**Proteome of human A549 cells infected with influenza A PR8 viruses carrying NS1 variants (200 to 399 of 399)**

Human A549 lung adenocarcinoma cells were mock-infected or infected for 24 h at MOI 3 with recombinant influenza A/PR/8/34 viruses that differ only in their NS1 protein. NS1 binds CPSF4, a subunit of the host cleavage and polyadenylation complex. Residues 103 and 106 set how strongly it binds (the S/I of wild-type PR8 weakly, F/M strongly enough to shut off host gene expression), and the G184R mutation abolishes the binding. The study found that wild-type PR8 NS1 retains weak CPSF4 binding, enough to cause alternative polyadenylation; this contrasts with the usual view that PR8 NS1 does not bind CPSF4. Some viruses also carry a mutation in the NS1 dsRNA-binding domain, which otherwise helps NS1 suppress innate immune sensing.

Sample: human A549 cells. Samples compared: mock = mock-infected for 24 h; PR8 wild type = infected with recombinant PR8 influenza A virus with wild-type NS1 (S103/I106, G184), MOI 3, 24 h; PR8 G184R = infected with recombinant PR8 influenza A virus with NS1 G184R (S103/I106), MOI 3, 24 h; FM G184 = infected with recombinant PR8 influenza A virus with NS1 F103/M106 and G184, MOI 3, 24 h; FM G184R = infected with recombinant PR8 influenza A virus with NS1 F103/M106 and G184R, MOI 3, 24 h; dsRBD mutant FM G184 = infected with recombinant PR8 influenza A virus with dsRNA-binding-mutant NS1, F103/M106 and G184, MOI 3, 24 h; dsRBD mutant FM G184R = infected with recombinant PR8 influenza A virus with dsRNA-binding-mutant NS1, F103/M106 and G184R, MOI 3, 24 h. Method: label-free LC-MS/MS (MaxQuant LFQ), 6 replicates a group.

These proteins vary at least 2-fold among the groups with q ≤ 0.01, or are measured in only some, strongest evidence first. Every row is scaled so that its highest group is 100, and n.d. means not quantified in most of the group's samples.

Gene	Accession	Description	mock	PR8 wild type	PR8 G184R	FM G184	FM G184R	dsRBD mutant FM G184	dsRBD mutant FM G184R
MTERF3	Q96E29	Transcription termination factor 3, mitochondrial	100	36	35	48	49	44	77
NRP1	O14786	Neuropilin-1	100	93	63	77	52	93	48
TCAF1	Q9Y4C2	TRPM8 channel-associated factor 1	100	27	24	34	28	37	42
FADD	Q13158	FAS-associated death domain protein	78	41	39	35	37	48	100
LLPH	Q9BRT6	Protein LLP homolog	64	43	49	46	45	35	100
SLC7A11	Q9UPY5	Cystine/glutamate transporter	39	46	62	100	57	80	50
LAMA5	O15230	Laminin subunit alpha-5	100	41	34	n.d.	25	29	33
GHITM	Q9H3K2	Growth hormone-inducible transmembrane protein	100	63	45	41	45	29	60
FASTKD5	Q7L8L6	FAST kinase domain-containing protein 5, mitochondrial	71	56	100	48	99	51	58
RIDA	P52758	2-iminobutanoate/2-iminopropanoate deaminase	41	100	69	89	58	93	70
RRP7A	Q9Y3A4	Ribosomal RNA-processing protein 7 homolog A	100	74	79	48	70	59	63
FANCD2	Q9BXW9	Fanconi anemia group D2 protein	100	63	39	67	41	48	43
GOLGA7	Q7Z5G4	Golgin subfamily A member 7	78	100	74	68	70	78	29
CENPF	P49454	Centromere protein F	100	54	64	n.d.	29	n.d.	93
POLRMT	O00411	DNA-directed RNA polymerase, mitochondrial	100	63	48	67	53	64	58
STX3	Q13277	Syntaxin-3	n.d.	n.d.	81	37	100	49	n.d.
RELB	Q01201	Transcription factor RelB	35	37	n.d.	n.d.	49	n.d.	100
PHLDA1	Q8WV24	Pleckstrin homology-like domain family A member 1	42	100	42	34	49	41	75
RPL22L1	Q6P5R6	Ribosomal protein eL22-like	100	47	38	41	39	42	53
CKAP2	Q8WWK9	Cytoskeleton-associated protein 2	81	75	100	42	90	55	80
GNL3L	Q9NVN8	Guanine nucleotide-binding protein-like 3-like protein	100	53	70	n.d.	51	n.d.	27
DUSP11	O75319	RNA/RNP complex-1-interacting phosphatase	78	42	100	n.d.	88	n.d.	97
RBM22	Q9NW64	Pre-mRNA-splicing factor RBM22	54	55	82	50	100	44	86
NUCKS1	Q9H1E3	Nuclear ubiquitous casein and cyclin-dependent kinase substrate 1	50	49	48	48	52	40	100
ITPRIP	Q8IWB1	Inositol 1,4,5-trisphosphate receptor-interacting protein	35	61	58	38	58	55	100
AURKA	O14965	Aurora kinase A	100	49	47	n.d.	49	65	39
TNS4	Q8IZW8	Tensin-4	100	34	n.d.	n.d.	n.d.	n.d.	n.d.
PLBD2	Q8NHP8	Putative phospholipase B-like 2	100	49	n.d.	30	n.d.	34	33
SCARB1	Q8WTV0	Scavenger receptor class B member 1	100	82	59	88	47	74	77
USP11	P51784	Ubiquitin carboxyl-terminal hydrolase 11	100	62	47	37	49	49	75
DCBLD2	Q96PD2	Discoidin, CUB and LCCL domain-containing protein 2	100	72	47	62	49	69	67
NUP188	Q5SRE5	Nucleoporin NUP188	100	58	44	59	60	70	77
AKAP17A	Q02040	A-kinase anchor protein 17A	51	59	67	45	68	49	100
ARGLU1	Q9NWB6	Arginine and glutamate-rich protein 1	39	55	53	45	58	56	100
LTV1	Q96GA3	Protein LTV1 homolog	100	66	82	46	76	64	70
TYMP	P19971	Thymidine phosphorylase	47	81	83	75	100	83	83
RALA	P11233	Ras-related protein Ral-A	49	64	84	83	100	63	100
PCBP2	Q15366	Poly(rC)-binding protein 2	63	100	84	89	81	93	46
PRKD2	Q9BZL6	Serine/threonine-protein kinase D2	60	48	77	41	91	56	100
TIMM17A	Q99595	Mitochondrial import inner membrane translocase subunit Tim17-A	100	n.d.	37	n.d.	54	n.d.	74
NOL10	Q9BSC4	Nucleolar protein 10	100	54	58	48	58	67	61
AKAP8L	Q9ULX6	A-kinase anchor protein 8-like	45	70	65	49	62	49	100
IFI35	P80217	Interferon-induced 35 kDa protein	46	74	100	59	78	64	79
CLU	P10909	Clusterin	49	73	82	61	100	96	60
TXNDC9	O14530	Thioredoxin domain-containing protein 9	100	36	57	54	43	39	74
SKIC2	Q15477	Superkiller complex protein 2	100	69	69	83	48	62	59
UBXN4	Q92575	UBX domain-containing protein 4	76	94	74	97	70	100	44
SPDL1	Q96EA4	Protein Spindly	100	60	45	n.d.	61	53	86
MGAT1	P26572	Alpha-1,3-mannosyl-glycoprotein 2-beta-N-acetylglucosaminyltransferase	41	62	79	46	90	40	100
KIF11	P52732	Kinesin-like protein KIF11	100	81	62	73	46	71	75
TMSB10	P63313	Thymosin beta-10	75	42	55	48	46	78	100
TSPYL1	Q9H0U9	Testis-specific Y-encoded-like protein 1	67	44	88	n.d.	100	n.d.	98
RBM47	A0AV96	RNA-binding protein 47	100	47	55	42	59	55	68
LHPP	Q9H008	Phospholysine phosphohistidine inorganic pyrophosphate phosphatase	44	65	65	69	81	100	64
DCP1A	Q9NPI6	mRNA-decapping enzyme 1A	49	100	60	58	78	44	96
ALDH3B1	P43353	Aldehyde dehydrogenase family 3 member B1	100	79	57	86	50	76	54
VPS37C	A5D8V6	Vacuolar protein sorting-associated protein 37C	64	72	62	41	n.d.	46	100
DRAP1	Q14919	Dr1-associated corepressor	59	72	80	47	61	57	100
NDUFA6	P56556	NADH dehydrogenase [ubiquinone] 1 alpha subcomplex subunit 6	64	48	54	60	68	100	73
TMED2	Q15363	Transmembrane emp24 domain-containing protein 2	41	96	100	94	94	65	58
PITHD1	Q9GZP4	PITH domain-containing protein 1	45	59	75	36	100	59	41
MIDEAS	Q6PJG2	Mitotic deacetylase-associated SANT domain protein	42	28	24	30	22	22	100
DDX49	Q9Y6V7	Probable ATP-dependent RNA helicase DDX49	100	49	62	46	61	60	70
PI4K2A	Q9BTU6	Phosphatidylinositol 4-kinase type 2-alpha	65	45	91	42	100	52	83
MLH1	P40692	DNA mismatch repair protein Mlh1	100	69	44	48	44	57	61
NIPSNAP3A	Q9UFN0	Protein NipSnap homolog 3A	48	82	83	91	85	100	66
SP100	P23497	Nuclear autoantigen Sp-100	48	58	88	49	100	52	66
TP53	P04637	Cellular tumor antigen p53	n.d.	50	42	48	n.d.	38	100
PRPF38B	Q5VTL8	Pre-mRNA-splicing factor 38B	44	51	62	63	56	48	100
JAG1	P78504	Protein jagged-1	100	52	86	n.d.	91	46	73
TBCC	Q15814	Tubulin-specific chaperone C	51	48	67	47	82	58	100
DOHH	Q9BU89	Deoxyhypusine hydroxylase	54	43	53	50	73	38	100
LRRC41	Q15345	Leucine-rich repeat-containing protein 41	100	50	47	56	60	n.d.	48
C3orf38	Q5JPI3	Uncharacterized protein C3orf38	63	63	83	46	68	37	100
CLP1	Q92989	Polyribonucleotide 5'-hydroxyl-kinase Clp1	68	74	92	53	79	48	100
AK6	Q9Y3D8	Adenylate kinase isoenzyme 6	64	62	55	41	50	37	100
NDRG1	Q92597	Protein NDRG1	49	64	83	64	100	60	69
CHD8	Q9HCK8	Chromodomain-helicase-DNA-binding protein 8	100	49	52	47	50	48	42
GTF2B	Q00403	Transcription initiation factor IIB	49	n.d.	46	n.d.	48	n.d.	100
HOXA5	P20719	Homeobox protein Hox-A5	36	n.d.	46	n.d.	48	n.d.	100
SEC61B	P60468	Protein transport protein Sec61 subunit beta	47	97	97	100	78	72	86
PLOD1	Q02809	Procollagen-lysine,2-oxoglutarate 5-dioxygenase 1	100	59	58	61	43	57	85
TIMM23	O14925	Mitochondrial import inner membrane translocase subunit Tim23	100	84	72	49	73	59	75
AKAP13	Q12802	A-kinase anchor protein 13	100	58	63	58	64	49	67
DHX32	Q7L7V1	Putative pre-mRNA-splicing factor ATP-dependent RNA helicase DHX32	100	64	58	67	50	62	39
RRAGA/RRAGB	Q7L523	Ras-related GTP-binding protein A	60	44	59	64	100	n.d.	92
TTC17	Q96AE7	Tetratricopeptide repeat protein 17	100	41	42	n.d.	51	57	76
PSMB8	P28062	Proteasome subunit beta type-8	48	100	85	49	74	53	91
LIPA	P38571	Lysosomal acid lipase/cholesteryl ester hydrolase	100	62	62	52	37	47	87
MEF2D	Q14814	Myocyte-specific enhancer factor 2D	65	86	100	61	100	43	77
UBE2G1	P62253	Ubiquitin-conjugating enzyme E2 G1	100	68	61	58	49	47	70
PHAX	Q9H814	Phosphorylated adapter RNA export protein	64	53	76	54	62	48	100
C11orf98	E9PRG8	Uncharacterized protein C11orf98	100	42	72	56	70	62	86
CEP55	Q53EZ4	Centrosomal protein of 55 kDa	100	76	65	47	45	47	46
LGALS8	O00214	Galectin-8	64	50	100	50	79	n.d.	78
SPART	Q8N0X7	Spartin	100	51	58	53	63	43	64
ZMAT2	Q96NC0	Zinc finger matrin-type protein 2	58	46	55	37	66	44	100
CSNK1D	P48730	Casein kinase I isoform delta	100	82	86	56	86	40	84
GALNT4	Q8N4A0	Polypeptide N-acetylgalactosaminyltransferase 4	60	78	100	64	78	45	79
ERBIN	Q96RT1	Erbin	100	56	62	63	49	51	61
NDUFA8	P51970	NADH dehydrogenase [ubiquinone] 1 alpha subcomplex subunit 8	42	76	66	68	95	100	79
CCDC97	Q96F63	Coiled-coil domain-containing protein 97	86	42	67	52	100	94	100
HIGD2A	Q9BW72	HIG1 domain family member 2A, mitochondrial	100	56	n.d.	46	60	44	78
TIMELESS	Q9UNS1	Protein timeless homolog	100	69	65	52	41	45	55
ANKRD17	O75179	Ankyrin repeat domain-containing protein 17	100	63	54	46	49	48	64
PDCL	Q13371	Phosducin-like protein	79	45	75	n.d.	65	n.d.	100
AXL	P30530	Tyrosine-protein kinase receptor UFO	100	44	n.d.	n.d.	n.d.	n.d.	n.d.
PODXL	O00592	Podocalyxin	64	64	43	45	60	54	100
CDC37L1	Q7L3B6	Hsp90 co-chaperone Cdc37-like 1	35	n.d.	53	n.d.	63	n.d.	100
CASP7	P55210	Caspase-7	50	67	99	49	100	56	76
PRSS23	O95084	Serine protease 23	47	77	51	59	58	46	100
AURKB	Q96GD4	Aurora kinase B	100	65	69	47	65	37	61
TMED7	Q9Y3B3	Transmembrane emp24 domain-containing protein 7	40	46	58	55	54	48	100
FAM3C	Q92520	Protein FAM3C	64	72	90	60	71	48	100
YAF2	Q8IY57	YY1-associated factor 2	77	54	95	48	92	44	100
RBM38/RBM24	Q9H0Z9	RNA-binding protein 38	45	57	85	53	100	53	66
HIGD1A	Q9Y241	HIG1 domain family member 1A, mitochondrial	100	84	63	75	90	50	94
EPHB2	P29323	Ephrin type-B receptor 2	79	80	55	100	49	68	56
CDK6	Q00534	Cyclin-dependent kinase 6	100	72	47	58	64	51	94
STPG2	Q8N412	Sperm-tail PG-rich repeat-containing protein 2	n.d.	55	82	86	100	85	45
CHAF1A	Q13111	Chromatin assembly factor 1 subunit A	100	64	48	69	59	65	46
RTL8C/RTL8B	A6ZKI3	Retrotransposon Gag-like protein 8C	70	76	84	70	80	46	100
PARP9	Q8IXQ6	Protein mono-ADP-ribosyltransferase PARP9	44	100	85	n.d.	94	n.d.	n.d.
STRA6	Q9BX79	Receptor for retinol uptake STRA6	56	57	45	100	84	97	46
SERPINE2	P07093	Glia-derived nexin	47	65	82	64	81	100	67
GEMIN6	Q8WXD5	Gem-associated protein 6	100	50	57	53	57	46	61
CLGN	O14967	Calmegin	n.d.	44	100	48	n.d.	42	n.d.
PPP2R1B	P30154	Serine/threonine-protein phosphatase 2A 65 kDa regulatory subunit A beta isoform	100	37	44	49	52	44	38
STXBP4	Q6ZWJ1	Syntaxin-binding protein 4	100	44	64	56	62	58	50
RABAC1	Q9UI14	Prenylated Rab acceptor protein 1	n.d.	n.d.	n.d.	n.d.	n.d.	100	34
CCND3	P30281	G1/S-specific cyclin-D3	45	n.d.	n.d.	n.d.	n.d.	n.d.	100
ECE1	P42892	Endothelin-converting enzyme 1	87	100	55	62	47	56	75
WFS1	O76024	Wolframin	43	44	44	90	100	63	81
REEP3	Q6NUK4	Receptor expression-enhancing protein 3	100	80	64	57	41	73	60
CHCHD2	Q9Y6H1	Coiled-coil-helix-coiled-coil-helix domain-containing protein 2	100	68	58	51	61	49	54
FRMD8	Q9BZ67	FERM domain-containing protein 8	58	n.d.	n.d.	46	45	38	100
SLFN5	Q08AF3	Schlafen family member 5	46	100	64	54	51	41	n.d.
SEC11A	P67812	Signal peptidase complex catalytic subunit SEC11A	50	84	72	100	66	80	42
ABCG2	Q9UNQ0	Broad substrate specificity ATP-binding cassette transporter ABCG2	72	78	68	100	49	61	54
TPP1	O14773	Tripeptidyl-peptidase 1	43	52	60	73	79	100	63
RAB11FIP1	Q6WKZ4	Rab11 family-interacting protein 1	94	78	96	86	100	45	83
PROSER2	Q86WR7	Proline and serine-rich protein 2	38	70	57	48	52	54	100
RBBP6	Q7Z6E9	E3 ubiquitin-protein ligase RBBP6	76	80	87	47	93	100	80
RPF1	Q9H9Y2	Ribosome production factor 1	100	57	84	45	89	89	90
NKIRAS2	Q9NYR9	NF-kappa-B inhibitor-interacting Ras-like protein 2	45	39	63	n.d.	58	n.d.	100
CDC20	Q12834	Cell division cycle protein 20 homolog	100	64	60	n.d.	55	n.d.	45
MANF	P55145	Mesencephalic astrocyte-derived neurotrophic factor	44	66	85	73	100	77	67
CPEB2/CPEB3	Q7Z5Q1	Cytoplasmic polyadenylation element-binding protein 2	100	43	60	n.d.	54	n.d.	79
GFPT2	O94808	Glutamine--fructose-6-phosphate aminotransferase [isomerizing] 2	60	71	96	49	100	65	72
TYW1	Q9NV66	S-adenosyl-L-methionine-dependent tRNA 4-demethylwyosine synthase TYW1	100	67	66	57	49	58	79
SHCBP1	Q8NEM2	SHC SH2 domain-binding protein 1	100	73	89	58	59	47	54
CROT	Q9UKG9	Peroxisomal carnitine O-octanoyltransferase	n.d.	86	49	n.d.	100	n.d.	n.d.
ECT2	Q9H8V3	Protein ECT2	100	n.d.	41	n.d.	36	n.d.	n.d.
VAMP7	P51809	Vesicle-associated membrane protein 7	76	71	100	81	91	49	93
MED10	Q9BTT4	Mediator of RNA polymerase II transcription subunit 10	70	47	70	67	93	n.d.	100
TIPIN	Q9BVW5	TIMELESS-interacting protein	100	53	n.d.	n.d.	57	65	42
ARF6	P62330	ADP-ribosylation factor 6	65	60	65	44	75	66	100
SELENOF	O60613	Selenoprotein F	40	87	77	87	100	91	75
ITCH	Q96J02	E3 ubiquitin-protein ligase Itchy homolog	100	60	53	68	46	51	60
AGRN	O00468	Agrin	100	38	40	41	38	40	50
ERI1	Q8IV48	3'-5' exoribonuclease 1	100	57	61	52	48	57	69
UBL5	Q9BZL1	Ubiquitin-like protein 5	100	89	80	64	83	48	95
DHPS	P49366	Deoxyhypusine synthase	79	71	60	72	48	61	100
CHMP1B	Q7LBR1	Charged multivesicular body protein 1b	36	51	94	45	89	52	100
SNX17	Q15036	Sorting nexin-17	100	59	54	70	55	54	50
RNF114	Q9Y508	E3 ubiquitin-protein ligase RNF114	n.d.	74	59	50	59	50	100
CERT1	Q9Y5P4	Ceramide transfer protein	70	70	85	73	100	71	49
ZNF384/ZNF362	Q8TF68	Zinc finger protein 384	42	61	65	47	70	50	100
RBM19	Q9Y4C8	Probable RNA-binding protein 19	100	69	64	46	71	69	79
SLC38A2	Q96QD8	Sodium-coupled neutral amino acid symporter 2	82	70	96	65	100	71	48
PDRG1	Q9NUG6	p53 and DNA damage-regulated protein 1	49	n.d.	60	68	100	41	48
SPC24	Q8NBT2	Kinetochore protein Spc24	100	49	58	69	56	87	52
PPP1R18	Q6NYC8	Phostensin	49	56	68	55	74	51	100
OAS1	P00973	2'-5'-oligoadenylate synthase 1	n.d.	49	100	n.d.	98	n.d.	74
GABARAP	O95166	Gamma-aminobutyric acid receptor-associated protein	48	61	77	67	75	51	100
MED11	Q9P086	Mediator of RNA polymerase II transcription subunit 11	100	46	n.d.	n.d.	n.d.	n.d.	n.d.
DAPK1	P53355	Death-associated protein kinase 1	100	48	44	74	46	51	72
MRTFB	Q9ULH7	Myocardin-related transcription factor B	100	66	63	79	45	68	67
KIN	O60870	DNA/RNA-binding protein KIN17	91	47	69	n.d.	100	n.d.	n.d.
GCC1	Q96CN9	GRIP and coiled-coil domain-containing protein 1	43	n.d.	57	n.d.	79	n.d.	100
SMIM20	Q8N5G0	Small integral membrane protein 20	44	100	72	51	53	54	n.d.
CD99L2	Q8TCZ2	CD99 antigen-like protein 2	59	100	71	95	92	62	44
ABRACL	Q9P1F3	Costars family protein ABRACL	100	64	46	73	78	84	94
RMI2	Q96E14	RecQ-mediated genome instability protein 2	100	56	47	45	51	56	n.d.
HLA-C	P10321	HLA class I histocompatibility antigen, C alpha chain	n.d.	49	66	n.d.	62	n.d.	100
H2AC20/H2AC18	Q16777	Histone H2A type 2-C	100	71	48	98	65	83	43
CYBC1	Q9BQA9	Cytochrome b-245 chaperone 1	68	41	69	67	55	59	100
TOR3A	Q9H497	Torsin-3A	100	61	55	58	50	70	77
URGCP	Q8TCY9	Up-regulator of cell proliferation	79	n.d.	n.d.	n.d.	42	n.d.	100
ATP5MJ	P56378	ATP synthase F(0) complex subunit j, mitochondrial	73	76	68	44	50	58	100
SAAL1	Q96ER3	Protein SAAL1	100	53	48	65	65	73	63
CHMP4A	Q9BY43	Charged multivesicular body protein 4a	50	n.d.	88	100	58	n.d.	n.d.
DAGLB	Q8NCG7	Diacylglycerol lipase-beta	66	86	100	76	68	63	49
DNAJB12	Q9NXW2	DnaJ homolog subfamily B member 12	100	63	58	64	50	59	74
HCCS	P53701	Holocytochrome c-type synthase	58	59	82	47	100	64	69
PTPRJ	Q12913	Receptor-type tyrosine-protein phosphatase eta	100	88	71	84	46	72	73
HMGN5	P82970	High mobility group nucleosome-binding domain-containing protein 5	48	62	64	69	70	50	100
GSPT2	Q8IYD1	Eukaryotic peptide chain release factor GTP-binding subunit ERF3B	69	63	87	47	74	62	100
TMEM14C	Q9P0S9	Transmembrane protein 14C	94	58	56	63	100	82	47
WWTR1	Q9GZV5	WW domain-containing transcription regulator protein 1	93	99	59	49	71	n.d.	100